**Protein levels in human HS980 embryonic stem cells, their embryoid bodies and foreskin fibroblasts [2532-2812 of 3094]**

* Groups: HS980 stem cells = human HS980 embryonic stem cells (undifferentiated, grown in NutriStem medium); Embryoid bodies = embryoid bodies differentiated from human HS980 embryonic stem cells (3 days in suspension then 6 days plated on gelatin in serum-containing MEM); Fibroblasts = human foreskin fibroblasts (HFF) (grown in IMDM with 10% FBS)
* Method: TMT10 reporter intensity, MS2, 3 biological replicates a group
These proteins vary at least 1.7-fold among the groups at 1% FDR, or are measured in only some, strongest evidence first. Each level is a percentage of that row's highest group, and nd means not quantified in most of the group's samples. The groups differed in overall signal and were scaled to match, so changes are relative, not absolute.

| Symbol | Accession | Protein | HS980 stem cells | Embryoid bodies | Fibroblasts |
| --- | --- | --- | --- | --- | --- |
| NAV2 | Q8IVL1 | Neuron navigator 2 | 89 | 100 | 57 |
| SLC39A11 | Q8N1S5 | Zinc transporter ZIP11 | 45 | 100 | 72 |
| SNX5 | Q9Y5X3 | Sorting nexin-5 | 53 | 100 | 57 |
| MTCL1 | Q9Y4B5 | Microtubule cross-linking factor 1 | 64 | 57 | 100 |
| TBCEL | Q5QJ74 | Tubulin-specific chaperone cofactor E-like protein | 55 | 88 | 100 |
| Mgu | P10746 | Uroporphyrinogen-III synthase | 57 | 94 | 100 |
| VPS37B | Q9H9H4 | Vacuolar protein sorting-associated protein 37B | 54 | 74 | 100 |
| SFXN2 | Q96NB2 | Sideroflexin-2 | 100 | 91 | 47 |
| OSBPL1A | Q9BXW6 | Oxysterol-binding protein-related protein 1 | 49 | 87 | 100 |
| ATP9A | O75110 | Probable phospholipid-transporting ATPase IIA | 47 | 62 | 100 |
| DPP9 | Q86TI2 | Dipeptidyl peptidase 9 | 63 | 57 | 100 |
| YTHDF1 | Q9BYJ9 | YTH domain-containing family protein 1 | 90 | 100 | 57 |
| CACHD1 | Q5VU97 | VWFA and cache domain-containing protein 1 | 100 | 53 | 68 |
| ENY2 | Q9NPA8 | Transcription and mRNA export factor ENY2 | 100 | 64 | 56 |
| SNU13 | P55769 | NHP2-like protein 1 | 94 | 100 | 56 |
| SDC2 | P34741 | Syndecan-2 | 100 | 58 | 51 |
| ATAD2B | Q9ULI0 | ATPase family AAA domain-containing protein 2B | 87 | 100 | 57 |
| CRABP2 | P29373 | Cellular retinoic acid-binding protein 2 | 63 | 100 | 48 |
| ACSS3 | Q9H6R3 | Acyl-CoA synthetase short-chain family member 3, mitochondrial | 70 | 100 | 57 |
| CRYBG3 | Q68DQ2 | Very large A-kinase anchor protein | 60 | 56 | 100 |
| CIP2A | Q8TCG1 | Protein CIP2A | 100 | 57 | 70 |
| LXN | Q9BS40 | Latexin | 52 | 63 | 100 |
| POLR2F | P61218 | DNA-directed RNA polymerases I, II, and III subunit RPABC2 | 100 | 62 | 56 |
| ZNF770 | Q6IQ21 | Zinc finger protein 770 | 47 | 56 | 100 |
| LACTB | P83111 | Serine beta-lactamase-like protein LACTB, mitochondrial | 51 | 82 | 100 |
| TPM1 | Q6ZN40 | Tropomyosin 1 | 57 | 88 | 100 |
| RREB1 | Q92766 | Ras-responsive element-binding protein 1 | 63 | 100 | 51 |
| TMEM65 | Q6PI78 | Transmembrane protein 65 | 57 | 59 | 100 |
| SLC12A2 | P55011 | Solute carrier family 12 member 2 | 57 | 100 | 73 |
| ZNF268 | Q14587 | Zinc finger protein 268 | 100 | 81 | 33 |
| PLXNA3 | P51805 | Plexin-A3 | 53 | 69 | 100 |
| SLC9A1 | P19634 | Sodium/hydrogen exchanger 1 | 55 | 80 | 100 |
| RABGEF1 | Q9UJ41 | Rab5 GDP/GTP exchange factor | 57 | 66 | 100 |
| ENTPD4 | Q9Y227 | Ectonucleoside triphosphate diphosphohydrolase 4 | 48 | 100 | 66 |
| NUP50 | Q9UKX7 | Nuclear pore complex protein Nup50 | 91 | 100 | 58 |
| PANK1 | Q8TE04 | Pantothenate kinase 1 | 100 | 76 | 57 |
| MCCC1 | Q96RQ3 | Methylcrotonoyl-CoA carboxylase subunit alpha, mitochondrial | 57 | 100 | 72 |
| MAGI1 | Q96QZ7 | Membrane-associated guanylate kinase, WW and PDZ domain-containing protein 1 | 100 | 63 | 56 |
| UGGT1 | Q9NYU2 | UDP-glucose:glycoprotein glucosyltransferase 1 | 57 | 71 | 100 |
| TAF9B | Q9HBM6 | Transcription initiation factor TFIID subunit 9B | 100 | 81 | 55 |
| PFKFB4 | Q16877 | 6-phosphofructo-2-kinase/fructose-2,6-bisphosphatase 4 | 71 | 100 | 51 |
| ADAMTS2 | O95450 | A disintegrin and metalloproteinase with thrombospondin motifs 2 | 42 | 65 | 100 |
| MAGED4 | Q96JG8 | Melanoma-associated antigen D4 | 100 | 82 | 57 |
| H1-2 | P16403 | Histone H1.2 | 74 | 100 | 52 |
| TMEM109 | Q9BVC6 | Voltage-gated monoatomic cation channel TMEM109 | 53 | 78 | 100 |
| YIPF5 | Q969M3 | Protein YIPF5 | 56 | 49 | 100 |
| IST1 | P53990 | IST1 homolog | 89 | 100 | 56 |
| RIMKLB | Q9ULI2 | Beta-citrylglutamate synthase B | 50 | 72 | 100 |
| RWDD3 | Q9Y3V2 | RWD domain-containing protein 3 | 100 | 95 | 55 |
| NECAP1 | Q8NC96 | Adaptin ear-binding coat-associated protein 1 | 53 | 53 | 100 |
| SSR1 | P43307 | Translocon-associated protein subunit alpha | 58 | 67 | 100 |
| SOX13 | Q9UN79 | Transcription factor SOX-13 | 100 | 88 | 51 |
| ERCC1 | P07992 | DNA excision repair protein ERCC-1 | 52 | 65 | 100 |
| PACSIN3 | Q9UKS6 | Protein kinase C and casein kinase substrate in neurons protein 3 | 63 | 100 | 56 |
| JADE1 | Q6IE81 | Protein Jade-1 | 100 | 54 | 58 |
| PBX3 | P40426 | Pre-B-cell leukemia transcription factor 3 | 54 | 100 | 51 |
| CENPV | Q7Z7K6 | Centromere protein V | 100 | 67 | 56 |
| KEAP1 | Q14145 | Kelch-like ECH-associated protein 1 | 100 | 57 | 67 |
| MAGED2 | Q9UNF1 | Melanoma-associated antigen D2 | 100 | 89 | 56 |
| PFDN5 | Q99471 | Prefoldin subunit 5 | 84 | 43 | 100 |
| TXLNA | P40222 | Alpha-taxilin | 71 | 57 | 100 |
| IFT27 | Q9BW83 | Intraflagellar transport protein 27 homolog | 88 | 100 | 57 |
| RAB6B | Q9NRW1 | Ras-related protein Rab-6B | 100 | 78 | 57 |
| ITPK1 | Q13572 | Inositol-tetrakisphosphate 1-kinase | 100 | 58 | 55 |
| NBAS | A2RRP1 | NBAS subunit of NRZ tethering complex | 58 | 69 | 100 |
| R3HDM2 | Q9Y2K5 | R3H domain-containing protein 2 | 48 | 52 | 100 |
| HYCC1 | H7C0W7 | Hyccin PI4KA lipid kinase complex subunit 1 | 70 | 100 | 56 |
| REEP5 | Q00765 | Receptor expression-enhancing protein 5 | 49 | 64 | 100 |
| SPIN2B/SPIN2A | Q9BPZ2 | Spindlin-2B | 100 | 83 | 52 |
| NOCT | Q9UK39 | Nocturnin | 100 | 71 | 52 |
| SNX3 | O60493 | Sorting nexin-3 | 57 | 85 | 100 |
| FANCB | Q8NB91 | Fanconi anemia group B protein | 71 | 100 | 50 |
| STAP2 | Q9UGK3 | Signal-transducing adaptor protein 2 | 73 | 100 | 52 |
| ITM2B | Q9Y287 | Integral membrane protein 2B | 95 | 50 | 100 |
| ZNF738 | Q8NE65 | Zinc finger protein 738 | 100 | 71 | 41 |
| VPS18 | Q9P253 | Vacuolar protein sorting-associated protein 18 homolog | 58 | 83 | 100 |
| DCTN1 | Q14203 | Dynactin subunit 1 | 58 | 68 | 100 |
| GSTP1 | P09211 | Glutathione S-transferase P | 79 | 100 | 58 |
| POLE | Q07864 | DNA polymerase epsilon catalytic subunit A | 100 | 74 | 57 |
| BEX4 | Q9NWD9 | Protein BEX4 | 48 | 100 | 31 |
| COMMD1 | Q8N668 | COMM domain-containing protein 1 | 57 | 70 | 100 |
| GOLM1 | Q8NBJ4 | Golgi membrane protein 1 | 100 | 85 | 58 |
| BMP2K | Q9NSY1 | BMP-2-inducible protein kinase | 50 | 63 | 100 |
| RGPD5 | Q99666 | RANBP2-like and GRIP domain-containing protein 5/6 | 69 | 54 | 100 |
| PYROXD1 | Q8WU10 | Pyridine nucleotide-disulfide oxidoreductase domain-containing protein 1 | 51 | 58 | 100 |
| CCNDBP1 | O95273 | Cyclin-D1-binding protein 1 | 61 | 50 | 100 |
| ATP13A2 | Q9NQ11 | Polyamine-transporting ATPase 13A2 | 44 | 46 | 100 |
| TSPYL1 | Q9H0U9 | Testis-specific Y-encoded-like protein 1 | 89 | 56 | 100 |
| LYPLA2 | O95372 | Acyl-protein thioesterase 2 | 75 | 100 | 58 |
| MSI2 | Q96DH6 | RNA-binding protein Musashi homolog 2 | 57 | 100 | 67 |
| MERTK | Q12866 | Tyrosine-protein kinase Mer | 65 | 100 | 53 |
| ASH2L | Q9UBL3 | Set1/Ash2 histone methyltransferase complex subunit ASH2 | 89 | 100 | 57 |
| IQGAP3 | Q86VI3 | Ras GTPase-activating-like protein IQGAP3 | 58 | 71 | 100 |
| BRK1 | Q8WUW1 | Protein BRICK1 | 67 | 51 | 100 |
| PLCD3 | Q8N3E9 | 1-phosphatidylinositol 4,5-bisphosphate phosphodiesterase delta-3 | 48 | 60 | 100 |
| COA7 | Q96BR5 | Cytochrome c oxidase assembly factor 7 | 100 | 65 | 57 |
| HACL1 | Q9UJ83 | 2-hydroxyacyl-CoA lyase 1 | 100 | 58 | 69 |
| RAB27A | P51159 | Ras-related protein Rab-27A | 39 | 58 | 100 |
| H7C417 | H7C417 | CRAL-TRIO domain-containing protein | 90 | 53 | 100 |
| SCRN2 | Q96FV2 | Secernin-2 | 53 | 74 | 100 |
| TGIF1 | Q15583 | Homeobox protein TGIF1 | 100 | 65 | 57 |
| MMP9 | P14780 | Matrix metalloproteinase-9 | 43 | 100 | 62 |
| PDZD11 | Q5EBL8 | PDZ domain-containing protein 11 | 100 | 75 | 54 |
| COMMD6 | Q7Z4G1 | COMM domain-containing protein 6 | 55 | 62 | 100 |
| CASP9 | P55211 | Caspase-9 | 52 | 61 | 100 |
| SOS1 | Q07889 | Son of sevenless homolog 1 | 57 | 92 | 100 |
| ZNF430 | Q9H8G1 | Zinc finger protein 430 | 72 | 100 | 48 |
| PI4KB | Q9UBF8 | Phosphatidylinositol 4-kinase beta | 58 | 73 | 100 |
| TSEN54 | Q7Z6J9 | tRNA-splicing endonuclease subunit Sen54 | 100 | 78 | 52 |
| ARSB | P15848 | Arylsulfatase B | 54 | 59 | 100 |
| RAB5B | P61020 | Ras-related protein Rab-5B | 54 | 96 | 100 |
| COMMD5 | Q9GZQ3 | COMM domain-containing protein 5 | 52 | 77 | 100 |
| TUSC3 | Q13454 | Dolichyl-diphosphooligosaccharide--protein glycosyltransferase subunit TUSC3 | 55 | 56 | 100 |
| N4BP3 | O15049 | NEDD4-binding protein 3 | 95 | 50 | 100 |
| KATNA1 | O75449 | Katanin p60 ATPase-containing subunit A1 | 100 | 80 | 55 |
| MPP1 | Q00013 | 55 kDa erythrocyte membrane protein | 57 | 100 | 62 |
| MRFAP1 | Q9Y605 | MORF4 family-associated protein 1 | 100 | 51 | 61 |
| COLGALT2 | Q8IYK4 | Procollagen galactosyltransferase 2 | 47 | 52 | 100 |
| GEMIN8 | Q9NWZ8 | Gem-associated protein 8 | 100 | 69 | 53 |
| C12orf57 | Q99622 | Protein C10 | 70 | 48 | 100 |
| RPS6KB2 | Q9UBS0 | Ribosomal protein S6 kinase beta-2 | 57 | 83 | 100 |
| ZNF706 | Q9Y5V0 | Zinc finger protein 706 | 88 | 100 | 53 |
| TNFRSF21 | O75509 | Tumor necrosis factor receptor superfamily member 21 | 51 | 88 | 100 |
| MCFD2 | Q8NI22 | Multiple coagulation factor deficiency protein 2 | 55 | 74 | 100 |
| C15orf38-AP3S2 | A0A0A6YYH1 | Arpin | 56 | 82 | 100 |
| L3MBTL2 | Q969R5 | Lethal(3)malignant brain tumor-like protein 2 | 100 | 82 | 56 |
| COL8A1 | P27658 | Collagen alpha-1(VIII) chain | 43 | 47 | 100 |
| NEDD4 | P46934 | E3 ubiquitin-protein ligase NEDD4 | 54 | 61 | 100 |
| GATA3 | P23771 | Trans-acting T-cell-specific transcription factor GATA-3 | 53 | 100 | 53 |
| DHRSX | Q8N5I4 | Polyprenol dehydrogenase | 52 | 51 | 100 |
| CAMKK2 | Q96RR4 | Calcium/calmodulin-dependent protein kinase kinase 2 | 57 | 68 | 100 |
| HERPUD1 | Q15011 | Homocysteine-responsive endoplasmic reticulum-resident ubiquitin-like domain member 1 protein | 50 | 100 | 89 |
| LSM14B | Q9BX40 | Protein LSM14 homolog B | 100 | 55 | 75 |
| GATM | P50440 | Glycine amidinotransferase, mitochondrial | 100 | 60 | 54 |
| KIF18B | Q86Y91 | Kinesin-like protein KIF18B | 100 | 69 | 56 |
| ARHGAP24 | Q8N264 | Rho GTPase-activating protein 24 | 55 | 97 | 100 |
| ATXN7L3 | Q14CW9 | Ataxin-7-like protein 3 | 100 | 91 | 49 |
| PLSCR1 | O15162 | Phospholipid scramblase 1 | 60 | 100 | 57 |
| TULP3 | O75386 | Tubby-related protein 3 | 59 | 52 | 100 |
| UPRT | Q96BW1 | Uracil phosphoribosyltransferase homolog | 100 | 93 | 58 |
| TAPT1 | Q6NXT6 | Transmembrane anterior posterior transformation protein 1 homolog | 46 | 61 | 100 |
| TSPAN14 | Q8NG11 | Tetraspanin-14 | 60 | 100 | 52 |
| UBE2I | P63279 | SUMO-conjugating enzyme UBC9 | 91 | 100 | 57 |
| CEND1 | Q8N111 | Cell cycle exit and neuronal differentiation protein 1 | 90 | 55 | 100 |
| PRUNE1 | Q86TP1 | Exopolyphosphatase PRUNE1 | 100 | 97 | 57 |
| RAB14 | P61106 | Ras-related protein Rab-14 | 57 | 76 | 100 |
| H0YHG0 | H0YHG0 | DnaJ homolog subfamily C member 14 | 100 | 98 | 57 |
| AFF1 | P51825 | AF4/FMR2 family member 1 | 57 | 79 | 100 |
| NCALD | P61601 | Neurocalcin-delta | 75 | 100 | 47 |
| REEP3 | Q6NUK4 | Receptor expression-enhancing protein 3 | 50 | 73 | 100 |
| ABHD4 | Q8TB40 | (Lyso)-N-acylphosphatidylethanolamine lipase | 100 | 63 | 51 |
| PFKFB2 | O60825 | 6-phosphofructo-2-kinase/fructose-2,6-bisphosphatase 2 | 80 | 100 | 52 |
| CEP97 | Q8IW35 | Centrosomal protein of 97 kDa | 78 | 57 | 100 |
| HOMER2 | Q9NSB8 | Homer protein homolog 2 | 84 | 100 | 56 |
| TET2 | Q6N021 | Methylcytosine dioxygenase TET2 | 52 | 100 | 53 |
| ZNF24 | P17028 | Zinc finger protein 24 | 100 | 74 | 51 |
| SCP2 | P22307 | Sterol carrier protein 2 | 41 | 50 | 100 |
| PHTF2 | Q8N3S3 | Protein PHTF2 | 43 | 53 | 100 |
| UCK2 | Q9BZX2 | Uridine-cytidine kinase 2 | 100 | 57 | 81 |
| PLEKHA6 | Q9Y2H5 | Pleckstrin homology domain-containing family A member 6 | 55 | 100 | 81 |
| ADARB1 | P78563 | Double-stranded RNA-specific editase 1 | 55 | 66 | 100 |
| EIF4EBP2 | Q13542 | Eukaryotic translation initiation factor 4E-binding protein 2 | 82 | 100 | 55 |
| SHANK2 | Q9UPX8 | SH3 and multiple ankyrin repeat domains protein 2 | 84 | 100 | 56 |
| TAB3 | Q8N5C8 | TGF-beta-activated kinase 1 and MAP3K7-binding protein 3 | 61 | 100 | 54 |
| CCNL2 | Q96S94 | Cyclin-L2 | 100 | 86 | 57 |
| CCNB2 | O95067 | G2/mitotic-specific cyclin-B2 | 100 | 65 | 50 |
| CPNE8 | Q86YQ8 | Copine-8 | 58 | 100 | 56 |
| SDHAF3 | Q9NRP4 | Succinate dehydrogenase assembly factor 3, mitochondrial | 100 | 57 | 53 |
| ZC3HAV1L | Q96H79 | Zinc finger CCCH-type antiviral protein 1-like | 58 | 67 | 100 |
| PCDHGC3 | Q9UN70 | Protocadherin gamma-C3 | 63 | 56 | 100 |
| ALG14 | Q96F25 | UDP-N-acetylglucosamine transferase subunit ALG14 | 100 | 74 | 53 |
| OTUB2 | Q96DC9 | Ubiquitin thioesterase OTUB2 | 48 | 100 | 44 |
| HINT3 | Q9NQE9 | Adenosine 5'-monophosphoramidase HINT3 | 55 | 79 | 100 |
| ARGLU1 | Q9NWB6 | Arginine and glutamate-rich protein 1 | 91 | 100 | 54 |
| SMAD1 | Q15797 | Mothers against decapentaplegic homolog 1 | 100 | 95 | 47 |
| ARSK | Q6UWY0 | Arylsulfatase K | 53 | 100 | 57 |
| PROCR | Q9UNN8 | Endothelial protein C receptor | 74 | 53 | 100 |
| QPCTL | Q9NXS2 | Glutaminyl-peptide cyclotransferase-like protein | 55 | 65 | 100 |
| FZD8 | Q9H461 | Frizzled-8 | 100 | 53 | 64 |
| AKAP1 | Q92667 | A-kinase anchor protein 1, mitochondrial | 100 | 58 | 53 |
| CCDC14 | Q49A88 | Coiled-coil domain-containing protein 14 | 100 | 56 | 68 |
| PAXX | Q9BUH6 | Protein PAXX | 57 | 100 | 74 |
| MAP3K2 | Q9Y2U5 | Mitogen-activated protein kinase kinase kinase 2 | 57 | 64 | 100 |
| CRPPA | A4D126 | D-ribitol-5-phosphate cytidylyltransferase | 60 | 100 | 56 |
| SMYD2 | Q9NRG4 | N-lysine methyltransferase SMYD2 | 53 | 100 | 90 |
| LRRC8A | Q8IWT6 | Volume-regulated anion channel subunit LRRC8A | 83 | 56 | 100 |
| MND1 | Q9BWT6 | Meiotic nuclear division protein 1 homolog | 100 | 76 | 54 |
| TWNK | Q96RR1 | Twinkle mtDNA helicase | 100 | 54 | 62 |
| LTBP4 | Q8N2S1 | Latent-transforming growth factor beta-binding protein 4 | 28 | 56 | 100 |
| JUND | P17535 | Transcription factor JunD | 56 | 87 | 100 |
| FCHO2 | Q0JRZ9 | F-BAR domain only protein 2 | 57 | 100 | 89 |
| TGS1 | Q96RS0 | Trimethylguanosine synthase | 100 | 69 | 56 |
| NRK | Q7Z2Y5 | Nik-related protein kinase | 85 | 100 | 56 |
| ZBTB39 | O15060 | Zinc finger and BTB domain-containing protein 39 | 100 | 77 | 51 |
| BCOR | Q6W2J9 | BCL-6 corepressor | 100 | 53 | 73 |
| SALL1 | Q9NSC2 | Sal-like protein 1 | 100 | 66 | 56 |
| VGLL4 | Q14135 | Transcription cofactor vestigial-like protein 4 | 75 | 100 | 56 |
| RNF138 | Q8WVD3 | E3 ubiquitin-protein ligase RNF138 | 100 | 65 | 56 |
| BOLA1 | Q9Y3E2 | BolA-like protein 1 | 57 | 70 | 100 |
| RELL1 | Q8IUW5 | RELT-like protein 1 | 49 | 93 | 100 |
| BAD | Q92934 | Bcl2-associated agonist of cell death | 54 | 69 | 100 |
| MAML2 | Q8IZL2 | Mastermind-like protein 2 | 51 | 76 | 100 |
| NAA40 | Q86UY6 | N-alpha-acetyltransferase 40 | 100 | 76 | 55 |
| DPAGT1 | Q9H3H5 | UDP-N-acetylglucosamine--dolichyl-phosphate N-acetylglucosaminephosphotransferase | 57 | 100 | 88 |
| SIGIRR | Q6IA17 | Single Ig IL-1-related receptor | 54 | 100 | 58 |
| CLN5 | O75503 | Bis(monoacylglycero)phosphate synthase CLN5 | 54 | 75 | 100 |
| DBNDD1 | Q9H9R9 | Dysbindin domain-containing protein 1 | 100 | 63 | 53 |
| MT-ND5 | P03915 | NADH-ubiquinone oxidoreductase chain 5 | 53 | 61 | 100 |
| POLE2 | P56282 | DNA polymerase epsilon subunit 2 | 100 | 69 | 57 |
| YIPF3 | Q9GZM5 | Protein YIPF3 | 58 | 72 | 100 |
| AMMECR1 | Q9Y4X0 | Nuclear protein AMMECR1 | 100 | 68 | 54 |
| EPB41L4B | Q9H329 | Band 4.1-like protein 4B | 100 | 89 | 51 |
| DDRGK1 | Q96HY6 | DDRGK domain-containing protein 1 | 57 | 71 | 100 |
| CTNNBIP1 | Q9NSA3 | Beta-catenin-interacting protein 1 | 77 | 100 | 55 |
| N4BP2 | Q86UW6 | NEDD4-binding protein 2 | 100 | 90 | 58 |
| NBR1 | Q14596 | Next to BRCA1 gene 1 protein | 55 | 57 | 100 |
| ALDH5A1 | P51649 | Succinate-semialdehyde dehydrogenase, mitochondrial | 100 | 79 | 54 |
| TCEANC2 | Q96MN5 | Transcription elongation factor A N-terminal and central domain-containing protein 2 | 100 | 52 | 52 |
| MRM1 | Q6IN84 | rRNA methyltransferase 1, mitochondrial | 100 | 59 | 57 |
| MAPK13 | O15264 | Mitogen-activated protein kinase 13 | 55 | 100 | 61 |
| MRM3 | Q9HC36 | rRNA methyltransferase 3, mitochondrial | 100 | 79 | 57 |
| CCM2 | Q9BSQ5 | Cerebral cavernous malformations 2 protein | 49 | 80 | 100 |
| GLI3 | P10071 | Transcriptional activator GLI3 | 53 | 100 | 97 |
| IQCB1 | Q15051 | IQ calmodulin-binding motif-containing protein 1 | 100 | 68 | 50 |
| MAGI2 | Q86UL8 | Membrane-associated guanylate kinase, WW and PDZ domain-containing protein 2 | 47 | 59 | 100 |
| GINS2 | Q9Y248 | DNA replication complex GINS protein PSF2 | 100 | 78 | 56 |
| HEG1 | Q9ULI3 | Protein HEG homolog 1 | 53 | 57 | 100 |
| MLPH | Q9BV36 | Melanophilin | 63 | 53 | 100 |
| PIMREG | Q9BSJ6 | Protein PIMREG | 100 | 56 | 60 |
| SUSD2 | Q9UGT4 | Sushi domain-containing protein 2 | 38 | 100 | 52 |
| PTDSS1 | P48651 | Phosphatidylserine synthase 1 | 66 | 53 | 100 |
| NKIRAS1 | Q9NYS0 | NF-kappa-B inhibitor-interacting Ras-like protein 1 | 47 | 53 | 100 |
| ANKMY2 | Q8IV38 | Ankyrin repeat and MYND domain-containing protein 2 | 57 | 91 | 100 |
| DTWD2 | Q8NBA8 | tRNA-uridine aminocarboxypropyltransferase 2 | 100 | 67 | 51 |
| BOD1 | Q96IK1 | Biorientation of chromosomes in cell division protein 1 | 100 | 68 | 57 |
| CEBPG | P53567 | CCAAT/enhancer-binding protein gamma | 80 | 100 | 52 |
| CREB3L4 | Q8TEY5 | Cyclic AMP-responsive element-binding protein 3-like protein 4 | 100 | 52 | 46 |
| RAVER2 | Q9HCJ3 | Ribonucleoprotein PTB-binding 2 | 100 | 87 | 57 |
| CNPY4 | Q8N129 | Protein canopy homolog 4 | 58 | 54 | 100 |
| DYNLT3 | P51808 | Dynein light chain Tctex-type 3 | 51 | 66 | 100 |
| HUS1 | O60921 | Checkpoint protein HUS1 | 100 | 83 | 53 |
| WTIP | A6NIX2 | Wilms tumor protein 1-interacting protein | 42 | 65 | 100 |
| TNFAIP2 | Q03169 | Tumor necrosis factor alpha-induced protein 2 | 54 | 100 | 83 |
| FBN3 | Q75N90 | Fibrillin-3 | 60 | 100 | 56 |
| CHST4 | Q8NCG5 | Carbohydrate sulfotransferase 4 | 100 | 45 | 65 |
| FABP3 | P05413 | Fatty acid-binding protein, heart | 99 | 100 | 56 |
| ADCY6 | O43306 | Adenylate cyclase type 6 | 100 | 82 | 55 |
| ZNF302 | Q9NR11 | Zinc finger protein 302 | 100 | 79 | 40 |
| POLI | Q9UNA4 | DNA polymerase iota | 71 | 100 | 56 |
| DUT | P33316 | Deoxyuridine 5'-triphosphate nucleotidohydrolase, mitochondrial | 100 | 64 | 57 |
| PLA2G4A | P47712 | Cytosolic phospholipase A2 | 48 | 64 | 100 |
| ST6GAL1 | P15907 | Beta-galactoside alpha-2,6-sialyltransferase 1 | 100 | 60 | 54 |
| APBA1 | Q02410 | Amyloid-beta A4 precursor protein-binding family A member 1 | 38 | 48 | 100 |
| GALNT11 | Q8NCW6 | Polypeptide N-acetylgalactosaminyltransferase 11 | 53 | 100 | 68 |
| ESPL1 | Q14674 | Separin | 100 | 70 | 57 |
| UNC93B1 | Q9H1C4 | Protein unc-93 homolog B1 | 84 | 50 | 100 |
| GET1 | O00258 | Guided entry of tail-anchored proteins factor 1 | 100 | 86 | 54 |
| RIDA | P52758 | 2-iminobutanoate/2-iminopropanoate deaminase | 100 | 86 | 55 |
| ZNF280C | Q8ND82 | Zinc finger protein 280C | 100 | 70 | 55 |
| SEMA5A | Q13591 | Semaphorin-5A | 55 | 100 | 94 |
| SLC16A10 | Q8TF71 | Monocarboxylate transporter 10 | 100 | 88 | 56 |
| ZNF85 | Q03923 | Zinc finger protein 85 | 100 | 60 | 54 |
| HPDL | Q96IR7 | 4-hydroxyphenylpyruvate dioxygenase-like protein | 100 | 72 | 56 |
| SPAG1 | Q07617 | Sperm-associated antigen 1 | 51 | 92 | 100 |
| SAP30L | Q9HAJ7 | Histone deacetylase complex subunit SAP30L | 43 | 100 | 56 |
| RAB13 | P51153 | Ras-related protein Rab-13 | 100 | 57 | 70 |
| CTNNA2 | P26232 | Catenin alpha-2 | 63 | 100 | 53 |
| ARHGAP42 | A6NI28 | Rho GTPase-activating protein 42 | 94 | 100 | 54 |
| NXPE3 | Q969Y0 | NXPE family member 3 | 61 | 45 | 100 |
| ARSL | P51690 | Arylsulfatase L | 100 | 75 | 57 |
| UBE3B | Q7Z3V4 | Ubiquitin-protein ligase E3B | 40 | 77 | 100 |
| COL26A1 | Q96A83 | Collagen alpha-1(XXVI) chain | 100 | 94 | 54 |
| STEAP2 | Q8NFT2 | Metalloreductase STEAP2 | 60 | 52 | 100 |
| TP53 | P04637 | Cellular tumor antigen p53 | 100 | 58 | 48 |
| B3GLCT | Q6Y288 | Beta-1,3-glucosyltransferase | 50 | 50 | 100 |
| MBIP | Q9NS73 | MAP3K12-binding inhibitory protein 1 | 100 | 86 | 53 |
| BLOC1S4 | Q9NUP1 | Biogenesis of lysosome-related organelles complex 1 subunit 4 | 55 | 70 | 100 |
| BCAS4 | Q8TDM0 | Breast carcinoma-amplified sequence 4 | 69 | 47 | 100 |
| TTC39B | Q5VTQ0 | Tetratricopeptide repeat protein 39B | 100 | 54 | 93 |
| MMAA | Q8IVH4 | Methylmalonic aciduria type A protein, mitochondrial | 55 | 52 | 100 |
| EXO1 | Q9UQ84 | Exonuclease 1 | 100 | 62 | 54 |